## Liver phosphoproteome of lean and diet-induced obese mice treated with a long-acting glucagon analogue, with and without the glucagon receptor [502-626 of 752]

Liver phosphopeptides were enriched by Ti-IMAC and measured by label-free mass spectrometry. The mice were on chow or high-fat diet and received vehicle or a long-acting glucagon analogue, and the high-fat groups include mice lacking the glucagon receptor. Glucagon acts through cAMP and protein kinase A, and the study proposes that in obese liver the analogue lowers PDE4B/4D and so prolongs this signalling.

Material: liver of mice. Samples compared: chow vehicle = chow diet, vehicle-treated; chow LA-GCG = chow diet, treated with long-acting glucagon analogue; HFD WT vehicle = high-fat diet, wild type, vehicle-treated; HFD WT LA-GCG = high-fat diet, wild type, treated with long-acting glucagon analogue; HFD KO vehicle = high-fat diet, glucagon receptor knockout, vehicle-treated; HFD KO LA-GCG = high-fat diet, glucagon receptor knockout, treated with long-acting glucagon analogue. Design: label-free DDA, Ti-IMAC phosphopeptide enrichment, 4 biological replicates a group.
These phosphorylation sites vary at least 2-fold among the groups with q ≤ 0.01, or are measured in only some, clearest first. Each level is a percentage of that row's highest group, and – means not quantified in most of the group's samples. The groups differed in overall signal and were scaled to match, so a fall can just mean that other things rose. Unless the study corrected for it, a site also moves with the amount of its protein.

Catenin alpha-1 (Ctnna1/Ctnna2 S652) [P26231]: chow vehicle = 70, chow LA-GCG = 100, HFD WT vehicle = 41, HFD WT LA-GCG = 53, HFD KO vehicle = 42, HFD KO LA-GCG = 46; High affinity 3',5'-cyclic-AMP phosphodiesterase 7A (Pde7a/Pde7b S87) [P70453]: chow vehicle = 54, chow LA-GCG = 87, HFD WT vehicle = 50, HFD WT LA-GCG = 100, HFD KO vehicle = 41, HFD KO LA-GCG = 29; Rhophilin-2 (Rhpn2 S642) [Q8BWR8]: chow vehicle = 54, chow LA-GCG = –, HFD WT vehicle = 63, HFD WT LA-GCG = 29, HFD KO vehicle = 74, HFD KO LA-GCG = 100; Serine/threonine-protein kinase VRK2 (Vrk2 T449) [Q8BN21]: chow vehicle = 54, chow LA-GCG = 30, HFD WT vehicle = 79, HFD WT LA-GCG = 44, HFD KO vehicle = 90, HFD KO LA-GCG = 100; Catalase (Cat S21) [P24270]: chow vehicle = 31, chow LA-GCG = 75, HFD WT vehicle = 43, HFD WT LA-GCG = 100, HFD KO vehicle = 33, HFD KO LA-GCG = 44; ATP-binding cassette sub-family C member 2 (Abcc2 S290) [Q8VI47]: chow vehicle = 92, chow LA-GCG = 44, HFD WT vehicle = 100, HFD WT LA-GCG = 29, HFD KO vehicle = 67, HFD KO LA-GCG = 80; Sarcosine dehydrogenase, mitochondrial (Sardh S449) [Q99LB7]: chow vehicle = 44, chow LA-GCG = 35, HFD WT vehicle = 98, HFD WT LA-GCG = 100, HFD KO vehicle = 81, HFD KO LA-GCG = 80; FHF complex subunit HOOK-interacting protein 1B (Fhip1b S467) [Q3U2I3]: chow vehicle = 100, chow LA-GCG = 50, HFD WT vehicle = 81, HFD WT LA-GCG = 44, HFD KO vehicle = 90, HFD KO LA-GCG = 91; Homogentisate 1,2-dioxygenase (Hgd S440) [O09173]: chow vehicle = 38, chow LA-GCG = 72, HFD WT vehicle = 42, HFD WT LA-GCG = 100, HFD KO vehicle = 33, HFD KO LA-GCG = 30; TBC1 domain family member 5 (Tbc1d5 S565) [Q80XQ2]: chow vehicle = 59, chow LA-GCG = 41, HFD WT vehicle = 82, HFD WT LA-GCG = 40, HFD KO vehicle = 97, HFD KO LA-GCG = 100; Plectin (Plec S4393) [Q9QXS1]: chow vehicle = 63, chow LA-GCG = 100, HFD WT vehicle = 57, HFD WT LA-GCG = 95, HFD KO vehicle = 45, HFD KO LA-GCG = 54; RalBP1-associated Eps domain-containing protein 1 (Reps1 S272) [O54916]: chow vehicle = 51, chow LA-GCG = 100, HFD WT vehicle = 32, HFD WT LA-GCG = 93, HFD KO vehicle = 31, HFD KO LA-GCG = 32; Myc box-dependent-interacting protein 1 (Bin1 S304) [O08539]: chow vehicle = 100, chow LA-GCG = 45, HFD WT vehicle = 88, HFD WT LA-GCG = 50, HFD KO vehicle = 93, HFD KO LA-GCG = 75; Ataxin-2 (Atxn2 S593) [O70305]: chow vehicle = 60, chow LA-GCG = 28, HFD WT vehicle = 95, HFD WT LA-GCG = 53, HFD KO vehicle = 100, HFD KO LA-GCG = 96.
Adenosylhomocysteinase (Ahcy S2) [P50247]: chow vehicle = 43, chow LA-GCG = 100, HFD WT vehicle = 33, HFD WT LA-GCG = 51, HFD KO vehicle = 36, HFD KO LA-GCG = 39; Na(+)/H(+) exchange regulatory cofactor NHE-RF1 (Nherf1 S297) [P70441]: chow vehicle = 100, chow LA-GCG = 50, HFD WT vehicle = 67, HFD WT LA-GCG = 40, HFD KO vehicle = 76, HFD KO LA-GCG = 73; Elongation factor 1-alpha 1 (Eef1a1/Eef1a2 Y141) [P10126]: chow vehicle = 100, chow LA-GCG = 38, HFD WT vehicle = 94, HFD WT LA-GCG = 33, HFD KO vehicle = 91, HFD KO LA-GCG = 93; COX assembly mitochondrial protein 2 homolog (Cmc2 S71) [Q8K199]: chow vehicle = –, chow LA-GCG = 83, HFD WT vehicle = 32, HFD WT LA-GCG = 100, HFD KO vehicle = 30, HFD KO LA-GCG = 34; LIM domain and actin-binding protein 1 (Lima1 S607) [Q9ERG0]: chow vehicle = 72, chow LA-GCG = 38, HFD WT vehicle = 100, HFD WT LA-GCG = 64, HFD KO vehicle = 96, HFD KO LA-GCG = 97; Palmdelphin (Palmd S370) [Q9JHU2]: chow vehicle = 87, chow LA-GCG = 43, HFD WT vehicle = 100, HFD WT LA-GCG = 61, HFD KO vehicle = 90, HFD KO LA-GCG = 88; Glutathione S-transferase Mu 1 (Gstm1 S27) [P10649]: chow vehicle = 100, chow LA-GCG = 40, HFD WT vehicle = 70, HFD WT LA-GCG = 45, HFD KO vehicle = 86, HFD KO LA-GCG = 88; E3 ubiquitin-protein ligase NEDD4-like (Nedd4l S477) [Q8CFI0]: chow vehicle = 34, chow LA-GCG = 66, HFD WT vehicle = 42, HFD WT LA-GCG = 100, HFD KO vehicle = 43, HFD KO LA-GCG = 45; Calpastatin (Cast S219) [P51125]: chow vehicle = 45, chow LA-GCG = 39, HFD WT vehicle = 60, HFD WT LA-GCG = 43, HFD KO vehicle = 100, HFD KO LA-GCG = 83; Peroxisomal membrane protein PEX14 (Pex14 S252) [Q9R0A0]: chow vehicle = 41, chow LA-GCG = 33, HFD WT vehicle = 78, HFD WT LA-GCG = 64, HFD KO vehicle = 87, HFD KO LA-GCG = 100; SCY1-like protein 2 (Scyl2 S677) [Q8CFE4]: chow vehicle = 45, chow LA-GCG = 99, HFD WT vehicle = 55, HFD WT LA-GCG = 100, HFD KO vehicle = 38, HFD KO LA-GCG = 47; Kinesin light chain 4 (Klc4 S590) [Q9DBS5]: chow vehicle = 49, chow LA-GCG = 43, HFD WT vehicle = 80, HFD WT LA-GCG = 29, HFD KO vehicle = 100, HFD KO LA-GCG = 91; WD repeat-containing protein 26 (Wdr26 S101) [Q8C6G8]: chow vehicle = 42, chow LA-GCG = 86, HFD WT vehicle = 51, HFD WT LA-GCG = 100, HFD KO vehicle = 49, HFD KO LA-GCG = 50; Probable ATP-dependent RNA helicase DDX28 (Ddx28 S7) [Q9CWT6]: chow vehicle = 92, chow LA-GCG = 36, HFD WT vehicle = 100, HFD WT LA-GCG = 44, HFD KO vehicle = 86, HFD KO LA-GCG = 98.
Transmembrane anterior posterior transformation protein 1 (Tapt1 S520) [Q4VBD2]: chow vehicle = 54, chow LA-GCG = 48, HFD WT vehicle = 57, HFD WT LA-GCG = 36, HFD KO vehicle = 84, HFD KO LA-GCG = 100; Zinc finger ZZ-type and EF-hand domain-containing protein 1 (Zzef1 S1515) [Q5SSH7]: chow vehicle = 58, chow LA-GCG = 49, HFD WT vehicle = 81, HFD WT LA-GCG = 44, HFD KO vehicle = 76, HFD KO LA-GCG = 100; Glycine N-methyltransferase (Gnmt S197) [Q9QXF8]: chow vehicle = 36, chow LA-GCG = 100, HFD WT vehicle = 30, HFD WT LA-GCG = 47, HFD KO vehicle = –, HFD KO LA-GCG = 35; Bridge-like lipid transfer protein family member 1 (Bltp1 S2755) [A2AAE1]: chow vehicle = 58, chow LA-GCG = 100, HFD WT vehicle = 52, HFD WT LA-GCG = 85, HFD KO vehicle = 46, HFD KO LA-GCG = 49; Cordon-bleu protein-like 1 (Cobll1 S770) [Q3UMF0]: chow vehicle = 34, chow LA-GCG = 52, HFD WT vehicle = 49, HFD WT LA-GCG = –, HFD KO vehicle = 80, HFD KO LA-GCG = 100; Inactive phospholipase C-like protein 2 (Plcl2 S1114) [Q8K394]: chow vehicle = 42, chow LA-GCG = 91, HFD WT vehicle = 41, HFD WT LA-GCG = 100, HFD KO vehicle = 34, HFD KO LA-GCG = 43; Mitogen-activated protein kinase kinase kinase 20 (Map3k20 S638) [Q9ESL4]: chow vehicle = 92, chow LA-GCG = 45, HFD WT vehicle = 83, HFD WT LA-GCG = 71, HFD KO vehicle = 100, HFD KO LA-GCG = 98; Palmdelphin (Palmd S375) [Q9JHU2]: chow vehicle = 72, chow LA-GCG = 37, HFD WT vehicle = 84, HFD WT LA-GCG = 43, HFD KO vehicle = 100, HFD KO LA-GCG = 74; 6-pyruvoyl tetrahydrobiopterin synthase (Pts S27) [Q9R1Z7]: chow vehicle = 74, chow LA-GCG = 42, HFD WT vehicle = 100, HFD WT LA-GCG = 48, HFD KO vehicle = 95, HFD KO LA-GCG = 99; Prohibitin 1 (Phb1 S151) [P67778]: chow vehicle = 37, chow LA-GCG = 100, HFD WT vehicle = –, HFD WT LA-GCG = 70, HFD KO vehicle = –, HFD KO LA-GCG = –; Calpastatin (Cast S81) [P51125]: chow vehicle = 55, chow LA-GCG = 30, HFD WT vehicle = 66, HFD WT LA-GCG = 54, HFD KO vehicle = 100, HFD KO LA-GCG = 90; Protein transport protein Sec31A (Sec31a S801) [Q3UPL0]: chow vehicle = 68, chow LA-GCG = 37, HFD WT vehicle = 91, HFD WT LA-GCG = 61, HFD KO vehicle = 86, HFD KO LA-GCG = 100; Pleckstrin homology-like domain family B member 2 (Phldb2 T570) [Q8K1N2]: chow vehicle = 46, chow LA-GCG = 85, HFD WT vehicle = 55, HFD WT LA-GCG = 100, HFD KO vehicle = 41, HFD KO LA-GCG = 41; Serine/arginine repetitive matrix protein 2 (Srrm2 S2642) [Q8BTI8]: chow vehicle = 100, chow LA-GCG = 82, HFD WT vehicle = 79, HFD WT LA-GCG = 69, HFD KO vehicle = 42, HFD KO LA-GCG = 48.
Oxygen-dependent coproporphyrinogen-III oxidase, mitochondrial (Cpox S101) [P36552]: chow vehicle = 82, chow LA-GCG = 43, HFD WT vehicle = 100, HFD WT LA-GCG = 91, HFD KO vehicle = 70, HFD KO LA-GCG = 70; Mitochondrial antiviral-signaling protein (Mavs S220) [Q8VCF0]: chow vehicle = 36, chow LA-GCG = 46, HFD WT vehicle = 68, HFD WT LA-GCG = 33, HFD KO vehicle = 90, HFD KO LA-GCG = 100; Sodium/potassium-transporting ATPase subunit alpha-1 (Atp1a1 S47) [Q8VDN2]: chow vehicle = 60, chow LA-GCG = 100, HFD WT vehicle = 45, HFD WT LA-GCG = 61, HFD KO vehicle = 33, HFD KO LA-GCG = 35; Apoptosis-stimulating of p53 protein 2 (Tp53bp2 S479) [Q8CG79]: chow vehicle = 65, chow LA-GCG = 41, HFD WT vehicle = 59, HFD WT LA-GCG = 43, HFD KO vehicle = 100, HFD KO LA-GCG = 88; Ubiquitin conjugation factor E4 B (Ube4b S105) [Q9ES00]: chow vehicle = 61, chow LA-GCG = 33, HFD WT vehicle = 72, HFD WT LA-GCG = 35, HFD KO vehicle = 77, HFD KO LA-GCG = 100; Myosin light chain kinase, smooth muscle (Mylk S1801) [Q6PDN3]: chow vehicle = 62, chow LA-GCG = 38, HFD WT vehicle = 81, HFD WT LA-GCG = 38, HFD KO vehicle = 94, HFD KO LA-GCG = 100; La-related protein 4B (Larp4b S400) [Q6A0A2]: chow vehicle = 48, chow LA-GCG = 31, HFD WT vehicle = 86, HFD WT LA-GCG = 43, HFD KO vehicle = 63, HFD KO LA-GCG = 100; Acyl-CoA-binding domain-containing protein 5 (Acbd5 S382) [Q5XG73]: chow vehicle = –, chow LA-GCG = 31, HFD WT vehicle = 77, HFD WT LA-GCG = 31, HFD KO vehicle = 100, HFD KO LA-GCG = 84; Ran-specific GTPase-activating protein (Ranbp1 S60) [P34022]: chow vehicle = 54, chow LA-GCG = 38, HFD WT vehicle = 75, HFD WT LA-GCG = –, HFD KO vehicle = 74, HFD KO LA-GCG = 100; Caveolae-associated protein 2 (Cavin2 S27) [Q63918]: chow vehicle = 100, chow LA-GCG = 72, HFD WT vehicle = 59, HFD WT LA-GCG = 81, HFD KO vehicle = 57, HFD KO LA-GCG = 42; Calmodulin-3 (Calm3/Calm2/Calm1 S102) [P0DP28]: chow vehicle = 50, chow LA-GCG = 37, HFD WT vehicle = 62, HFD WT LA-GCG = 38, HFD KO vehicle = 98, HFD KO LA-GCG = 100; Bridge-like lipid transfer protein family member 3B (Bltp3b S414) [A2RSJ4]: chow vehicle = 84, chow LA-GCG = 62, HFD WT vehicle = 80, HFD WT LA-GCG = 42, HFD KO vehicle = 100, HFD KO LA-GCG = 94; 2-Hydroxyacid oxidase 1 (Hao1 S194) [Q9WU19]: chow vehicle = 45, chow LA-GCG = 20, HFD WT vehicle = –, HFD WT LA-GCG = –, HFD KO vehicle = 28, HFD KO LA-GCG = 100; Maleylacetoacetate isomerase (Gstz1 S181) [Q9WVL0]: chow vehicle = 100, chow LA-GCG = 37, HFD WT vehicle = 69, HFD WT LA-GCG = 33, HFD KO vehicle = 62, HFD KO LA-GCG = 86.
Palmdelphin (Palmd S252) [Q9JHU2]: chow vehicle = 69, chow LA-GCG = 44, HFD WT vehicle = 83, HFD WT LA-GCG = 48, HFD KO vehicle = 99, HFD KO LA-GCG = 100; Na(+)/H(+) exchange regulatory cofactor NHE-RF1 (Nherf1 S2) [P70441]: chow vehicle = 74, chow LA-GCG = 100, HFD WT vehicle = 53, HFD WT LA-GCG = 100, HFD KO vehicle = 36, HFD KO LA-GCG = 63; ATP-dependent RNA helicase DHX30 (Dhx30 S249) [Q99PU8]: chow vehicle = –, chow LA-GCG = 100, HFD WT vehicle = 43, HFD WT LA-GCG = 84, HFD KO vehicle = –, HFD KO LA-GCG = 41; RING finger protein 11 (Rnf11 S25) [Q9QYK7]: chow vehicle = –, chow LA-GCG = 100, HFD WT vehicle = –, HFD WT LA-GCG = 92, HFD KO vehicle = 40, HFD KO LA-GCG = –; Phosphatidylinositide phosphatase SAC2 (Inpp5f S908) [Q8CDA1]: chow vehicle = 60, chow LA-GCG = 58, HFD WT vehicle = 75, HFD WT LA-GCG = 46, HFD KO vehicle = 100, HFD KO LA-GCG = 97; E3 ubiquitin-protein ligase RBBP6 (Rbbp6 S874) [P97868]: chow vehicle = 63, chow LA-GCG = 84, HFD WT vehicle = 65, HFD WT LA-GCG = 100, HFD KO vehicle = 45, HFD KO LA-GCG = 36; Kinesin light chain 2 (Klc2 S575) [O88448]: chow vehicle = 54, chow LA-GCG = 37, HFD WT vehicle = 100, HFD WT LA-GCG = 48, HFD KO vehicle = 97, HFD KO LA-GCG = 98; Hyccin 2 (Hycc2 T306) [Q8C729]: chow vehicle = 52, chow LA-GCG = 35, HFD WT vehicle = 95, HFD WT LA-GCG = 42, HFD KO vehicle = 85, HFD KO LA-GCG = 100; Carbohydrate-responsive element-binding protein (Mlxipl S195 and/or S196) [Q99MZ3]: chow vehicle = 55, chow LA-GCG = 100, HFD WT vehicle = 44, HFD WT LA-GCG = 72, HFD KO vehicle = 34, HFD KO LA-GCG = 33; 5'-AMP-activated protein kinase catalytic subunit alpha-1 (Prkaa1 S356) [Q5EG47]: chow vehicle = 32, chow LA-GCG = 100, HFD WT vehicle = 37, HFD WT LA-GCG = 62, HFD KO vehicle = 54, HFD KO LA-GCG = 41; Phosphatidate phosphatase LPIN2 (Lpin2 S187) [Q99PI5]: chow vehicle = 63, chow LA-GCG = –, HFD WT vehicle = –, HFD WT LA-GCG = 100, HFD KO vehicle = 32, HFD KO LA-GCG = –; E3 ubiquitin-protein ligase NEDD4 (Nedd4 S309) [P46935]: chow vehicle = 36, chow LA-GCG = 100, HFD WT vehicle = 59, HFD WT LA-GCG = 65, HFD KO vehicle = 56, HFD KO LA-GCG = 70; Ubiquitin carboxyl-terminal hydrolase 9X (Usp9x S1600) [P70398]: chow vehicle = 58, chow LA-GCG = 100, HFD WT vehicle = 45, HFD WT LA-GCG = 50, HFD KO vehicle = 42, HFD KO LA-GCG = 41; FH1/FH2 domain-containing protein 1 (Fhod1 S514) [Q6P9Q4]: chow vehicle = 42, chow LA-GCG = 33, HFD WT vehicle = 83, HFD WT LA-GCG = 64, HFD KO vehicle = 95, HFD KO LA-GCG = 100.
Elongation factor Tu, mitochondrial (Tufm S312) [Q8BFR5]: chow vehicle = 55, chow LA-GCG = 55, HFD WT vehicle = 100, HFD WT LA-GCG = 99, HFD KO vehicle = 42, HFD KO LA-GCG = 46; Staphylococcal nuclease domain-containing protein 1 (Snd1 T235) [Q78PY7]: chow vehicle = 57, chow LA-GCG = 100, HFD WT vehicle = 38, HFD WT LA-GCG = 36, HFD KO vehicle = 41, HFD KO LA-GCG = 35; Hydroxymethylglutaryl-CoA synthase, mitochondrial (Hmgcs2 S441) [P54869]: chow vehicle = 41, chow LA-GCG = 38, HFD WT vehicle = 100, HFD WT LA-GCG = 100, HFD KO vehicle = 81, HFD KO LA-GCG = 71; E3 ubiquitin-protein ligase NEDD4 (Nedd4 T287) [P46935]: chow vehicle = 47, chow LA-GCG = 87, HFD WT vehicle = 57, HFD WT LA-GCG = 100, HFD KO vehicle = 55, HFD KO LA-GCG = 49; Coxsackievirus and adenovirus receptor homolog (Cxadr S323) [P97792]: chow vehicle = 80, chow LA-GCG = 100, HFD WT vehicle = 44, HFD WT LA-GCG = 33, HFD KO vehicle = 78, HFD KO LA-GCG = 63; Keratin, type II cytoskeletal 8 (Krt8 S43) [P11679]: chow vehicle = 41, chow LA-GCG = 34, HFD WT vehicle = 73, HFD WT LA-GCG = 36, HFD KO vehicle = 86, HFD KO LA-GCG = 100; Krueppel-like factor 3 (Klf3 S249) [Q60980]: chow vehicle = 61, chow LA-GCG = 100, HFD WT vehicle = 50, HFD WT LA-GCG = 88, HFD KO vehicle = 48, HFD KO LA-GCG = 51; Ubiquitin carboxyl-terminal hydrolase 24 (Usp24 S2601) [B1AY13]: chow vehicle = 86, chow LA-GCG = 39, HFD WT vehicle = 91, HFD WT LA-GCG = 54, HFD KO vehicle = 100, HFD KO LA-GCG = 95; Sorbin and SH3 domain-containing protein 2 (Sorbs2 S358) [Q3UTJ2]: chow vehicle = 71, chow LA-GCG = 37, HFD WT vehicle = 100, HFD WT LA-GCG = 83, HFD KO vehicle = 100, HFD KO LA-GCG = 98; Serine/threonine-protein kinase ULK1 (Ulk1 S622) [O70405]: chow vehicle = 51, chow LA-GCG = 40, HFD WT vehicle = 72, HFD WT LA-GCG = 46, HFD KO vehicle = 76, HFD KO LA-GCG = 100; Myosin phosphatase Rho-interacting protein (Mprip S992) [P97434]: chow vehicle = 73, chow LA-GCG = 57, HFD WT vehicle = 75, HFD WT LA-GCG = 35, HFD KO vehicle = 89, HFD KO LA-GCG = 100; Tight junction protein ZO-3 (Tjp3 S343) [Q9QXY1]: chow vehicle = 100, chow LA-GCG = 54, HFD WT vehicle = 88, HFD WT LA-GCG = 47, HFD KO vehicle = 98, HFD KO LA-GCG = 92; Nuclear envelope pore membrane protein POM 121 (Pom121 S441) [Q8K3Z9]: chow vehicle = 56, chow LA-GCG = 100, HFD WT vehicle = 45, HFD WT LA-GCG = 100, HFD KO vehicle = 49, HFD KO LA-GCG = 43; 3-hydroxyanthranilate 3,4-dioxygenase (Haao S9) [Q78JT3]: chow vehicle = 67, chow LA-GCG = 100, HFD WT vehicle = 50, HFD WT LA-GCG = 54, HFD KO vehicle = 41, HFD KO LA-GCG = 51.
BCAS3 microtubule associated cell migration factor (Bcas3 S488) [Q8CCN5]: chow vehicle = 44, chow LA-GCG = 41, HFD WT vehicle = –, HFD WT LA-GCG = 44, HFD KO vehicle = 74, HFD KO LA-GCG = 100; Adaptin ear-binding coat-associated protein 1 (Necap1 T211) [Q9CR95]: chow vehicle = 81, chow LA-GCG = 40, HFD WT vehicle = 76, HFD WT LA-GCG = 43, HFD KO vehicle = 100, HFD KO LA-GCG = 87; 5'-AMP-activated protein kinase subunit gamma-2 (Prkag2 S122) [Q91WG5]: chow vehicle = 52, chow LA-GCG = 56, HFD WT vehicle = 98, HFD WT LA-GCG = 36, HFD KO vehicle = 92, HFD KO LA-GCG = 100; Phospholipid transfer protein C2CD2L (C2cd2l S662) [Q80X80]: chow vehicle = 67, chow LA-GCG = 100, HFD WT vehicle = 58, HFD WT LA-GCG = 78, HFD KO vehicle = 54, HFD KO LA-GCG = 44; Cyclin-dependent kinase 13 (Cdk13 T1147) [Q69ZA1]: chow vehicle = 88, chow LA-GCG = 100, HFD WT vehicle = 62, HFD WT LA-GCG = 86, HFD KO vehicle = 45, HFD KO LA-GCG = 37; Catenin delta-1 (Ctnnd1 S320) [P30999]: chow vehicle = 46, chow LA-GCG = 45, HFD WT vehicle = 53, HFD WT LA-GCG = 33, HFD KO vehicle = 100, HFD KO LA-GCG = 84; DENN domain-containing protein 4C (Dennd4c S740) [A6H8H2]: chow vehicle = 83, chow LA-GCG = –, HFD WT vehicle = 100, HFD WT LA-GCG = 36, HFD KO vehicle = 85, HFD KO LA-GCG = 99; CREB-regulated transcription coactivator 2 (Crtc2 S612) [Q3U182]: chow vehicle = 59, chow LA-GCG = 36, HFD WT vehicle = 93, HFD WT LA-GCG = 48, HFD KO vehicle = 100, HFD KO LA-GCG = 76; 5'-AMP-activated protein kinase subunit beta-2 (Prkab2 S107) [Q6PAM0]: chow vehicle = 60, chow LA-GCG = 35, HFD WT vehicle = 63, HFD WT LA-GCG = 38, HFD KO vehicle = 100, HFD KO LA-GCG = 74; BCL2/adenovirus E1B 19 kDa protein-interacting protein 3 (Bnip3 S79) [O55003]: chow vehicle = 100, chow LA-GCG = 42, HFD WT vehicle = 84, HFD WT LA-GCG = 41, HFD KO vehicle = 85, HFD KO LA-GCG = 92; Eukaryotic translation initiation factor 4 gamma 2 (Eif4g2 S394) [Q62448]: chow vehicle = 74, chow LA-GCG = 40, HFD WT vehicle = 92, HFD WT LA-GCG = 50, HFD KO vehicle = 100, HFD KO LA-GCG = 90; S-phase kinase-associated protein 1 (Skp1 T131) [Q9WTX5]: chow vehicle = 80, chow LA-GCG = 38, HFD WT vehicle = 100, HFD WT LA-GCG = 52, HFD KO vehicle = 62, HFD KO LA-GCG = 65; Autophagy-related protein 2 homolog B (Atg2b S255) [Q80XK6]: chow vehicle = 59, chow LA-GCG = 44, HFD WT vehicle = 81, HFD WT LA-GCG = 51, HFD KO vehicle = 84, HFD KO LA-GCG = 100; Deubiquitinating protein VCPIP1 (Vcpip1 S767) [Q8CDG3]: chow vehicle = 86, chow LA-GCG = 43, HFD WT vehicle = 89, HFD WT LA-GCG = 41, HFD KO vehicle = 100, HFD KO LA-GCG = 100.
Intracellular hyaluronan-binding protein 4 (Habp4 S108) [Q9JKS5]: chow vehicle = 79, chow LA-GCG = 48, HFD WT vehicle = 88, HFD WT LA-GCG = 39, HFD KO vehicle = 100, HFD KO LA-GCG = 99; Adenylate cyclase type 9 (Adcy9 S613) [P51830]: chow vehicle = 100, chow LA-GCG = 82, HFD WT vehicle = 44, HFD WT LA-GCG = 54, HFD KO vehicle = 37, HFD KO LA-GCG = 41; Chromodomain-helicase-DNA-binding protein 1 (Chd1 S1688) [P40201]: chow vehicle = 56, chow LA-GCG = 83, HFD WT vehicle = 51, HFD WT LA-GCG = 100, HFD KO vehicle = 49, HFD KO LA-GCG = 47; cAMP-dependent protein kinase type I-alpha regulatory subunit (Prkar1a S83) [Q9DBC7]: chow vehicle = 82, chow LA-GCG = 47, HFD WT vehicle = 94, HFD WT LA-GCG = 58, HFD KO vehicle = 98, HFD KO LA-GCG = 100; Palladin (Palld S901) [Q9ET54]: chow vehicle = 44, chow LA-GCG = 36, HFD WT vehicle = 77, HFD WT LA-GCG = 57, HFD KO vehicle = 100, HFD KO LA-GCG = 98; NGFI-A-binding protein 1 (Nab1 S182) [Q61122]: chow vehicle = 59, chow LA-GCG = 36, HFD WT vehicle = 100, HFD WT LA-GCG = 52, HFD KO vehicle = 75, HFD KO LA-GCG = 89; Methylosome protein WDR77 (Wdr77 T5) [Q99J09]: chow vehicle = 83, chow LA-GCG = 48, HFD WT vehicle = 88, HFD WT LA-GCG = 58, HFD KO vehicle = 85, HFD KO LA-GCG = 100; CREB-regulated transcription coactivator 1 (Crtc1 S151) [Q68ED7]: chow vehicle = 44, chow LA-GCG = 40, HFD WT vehicle = 68, HFD WT LA-GCG = 44, HFD KO vehicle = 100, HFD KO LA-GCG = 82; Myocyte-specific enhancer factor 2D (Mef2d S251) [Q63943]: chow vehicle = 60, chow LA-GCG = 87, HFD WT vehicle = 44, HFD WT LA-GCG = 100, HFD KO vehicle = 57, HFD KO LA-GCG = 52; Adrenodoxin, mitochondrial (Fdx1 S67) [P46656]: chow vehicle = 90, chow LA-GCG = 100, HFD WT vehicle = 64, HFD WT LA-GCG = 93, HFD KO vehicle = 48, HFD KO LA-GCG = 57; Insulin receptor substrate 2 (Irs2 S1089) [P81122]: chow vehicle = 49, chow LA-GCG = 100, HFD WT vehicle = 41, HFD WT LA-GCG = 69, HFD KO vehicle = 43, HFD KO LA-GCG = 42; Small cell adhesion glycoprotein (Smagp S86) [Q99KC7]: chow vehicle = 59, chow LA-GCG = 100, HFD WT vehicle = 42, HFD WT LA-GCG = 65, HFD KO vehicle = 38, HFD KO LA-GCG = 38; La-related protein 4B (Larp4b S500) [Q6A0A2]: chow vehicle = 39, chow LA-GCG = 94, HFD WT vehicle = 66, HFD WT LA-GCG = 100, HFD KO vehicle = 50, HFD KO LA-GCG = 55; Protein MAL2 (Mal2 S2) [Q8BI08]: chow vehicle = 42, chow LA-GCG = 77, HFD WT vehicle = 51, HFD WT LA-GCG = 100, HFD KO vehicle = 42, HFD KO LA-GCG = 50.
Tensin-2 (Tns2 S466) [Q8CGB6]: chow vehicle = 70, chow LA-GCG = 100, HFD WT vehicle = 51, HFD WT LA-GCG = 72, HFD KO vehicle = 47, HFD KO LA-GCG = 43; LIM domain and actin-binding protein 1 (Lima1 S467) [Q9ERG0]: chow vehicle = 69, chow LA-GCG = 100, HFD WT vehicle = 41, HFD WT LA-GCG = 77, HFD KO vehicle = 60, HFD KO LA-GCG = 39; Protein mono-ADP-ribosyltransferase PARP12 (Parp12 S268) [Q8BZ20]: chow vehicle = –, chow LA-GCG = 100, HFD WT vehicle = 26, HFD WT LA-GCG = 75, HFD KO vehicle = –, HFD KO LA-GCG = 30; D-beta-hydroxybutyrate dehydrogenase, mitochondrial (Bdh1 S246) [Q80XN0]: chow vehicle = 32, chow LA-GCG = –, HFD WT vehicle = 100, HFD WT LA-GCG = 60, HFD KO vehicle = 61, HFD KO LA-GCG = 67; Actin-binding LIM protein 3 (Ablim3 S282) [Q69ZX8]: chow vehicle = 100, chow LA-GCG = 39, HFD WT vehicle = 79, HFD WT LA-GCG = 36, HFD KO vehicle = 99, HFD KO LA-GCG = 90; RAF proto-oncogene serine/threonine-protein kinase (Raf1 S43) [Q99N57]: chow vehicle = 47, chow LA-GCG = 100, HFD WT vehicle = 64, HFD WT LA-GCG = 90, HFD KO vehicle = 40, HFD KO LA-GCG = 44; Zinc finger ZZ-type and EF-hand domain-containing protein 1 (Zzef1 S1488) [Q5SSH7]: chow vehicle = –, chow LA-GCG = 46, HFD WT vehicle = 100, HFD WT LA-GCG = 42, HFD KO vehicle = 95, HFD KO LA-GCG = 99; Solute carrier family 66 member 2 (Slc66a2 S110) [Q80XM9]: chow vehicle = 46, chow LA-GCG = 100, HFD WT vehicle = 50, HFD WT LA-GCG = 79, HFD KO vehicle = 39, HFD KO LA-GCG = 39; Nucleoporin NUP188 (Nup188 S1719) [Q6ZQH8]: chow vehicle = 65, chow LA-GCG = 100, HFD WT vehicle = 50, HFD WT LA-GCG = 85, HFD KO vehicle = 44, HFD KO LA-GCG = 51; RNA polymerase II elongation factor ELL2 (Ell2 S501) [Q3UKU1]: chow vehicle = 49, chow LA-GCG = 100, HFD WT vehicle = 42, HFD WT LA-GCG = 71, HFD KO vehicle = 45, HFD KO LA-GCG = 41; Catenin alpha-1 (Ctnna1/Ctnna2 S655) [P26231]: chow vehicle = 64, chow LA-GCG = 100, HFD WT vehicle = 61, HFD WT LA-GCG = 77, HFD KO vehicle = 55, HFD KO LA-GCG = 50; Electrogenic sodium bicarbonate cotransporter 1 (Slc4a4 S245) [O88343]: chow vehicle = 100, chow LA-GCG = 42, HFD WT vehicle = 94, HFD WT LA-GCG = 78, HFD KO vehicle = 74, HFD KO LA-GCG = 69; Intersectin-1 (Itsn1 S315) [Q9Z0R4]: chow vehicle = 54, chow LA-GCG = 100, HFD WT vehicle = 61, HFD WT LA-GCG = 94, HFD KO vehicle = 42, HFD KO LA-GCG = 63.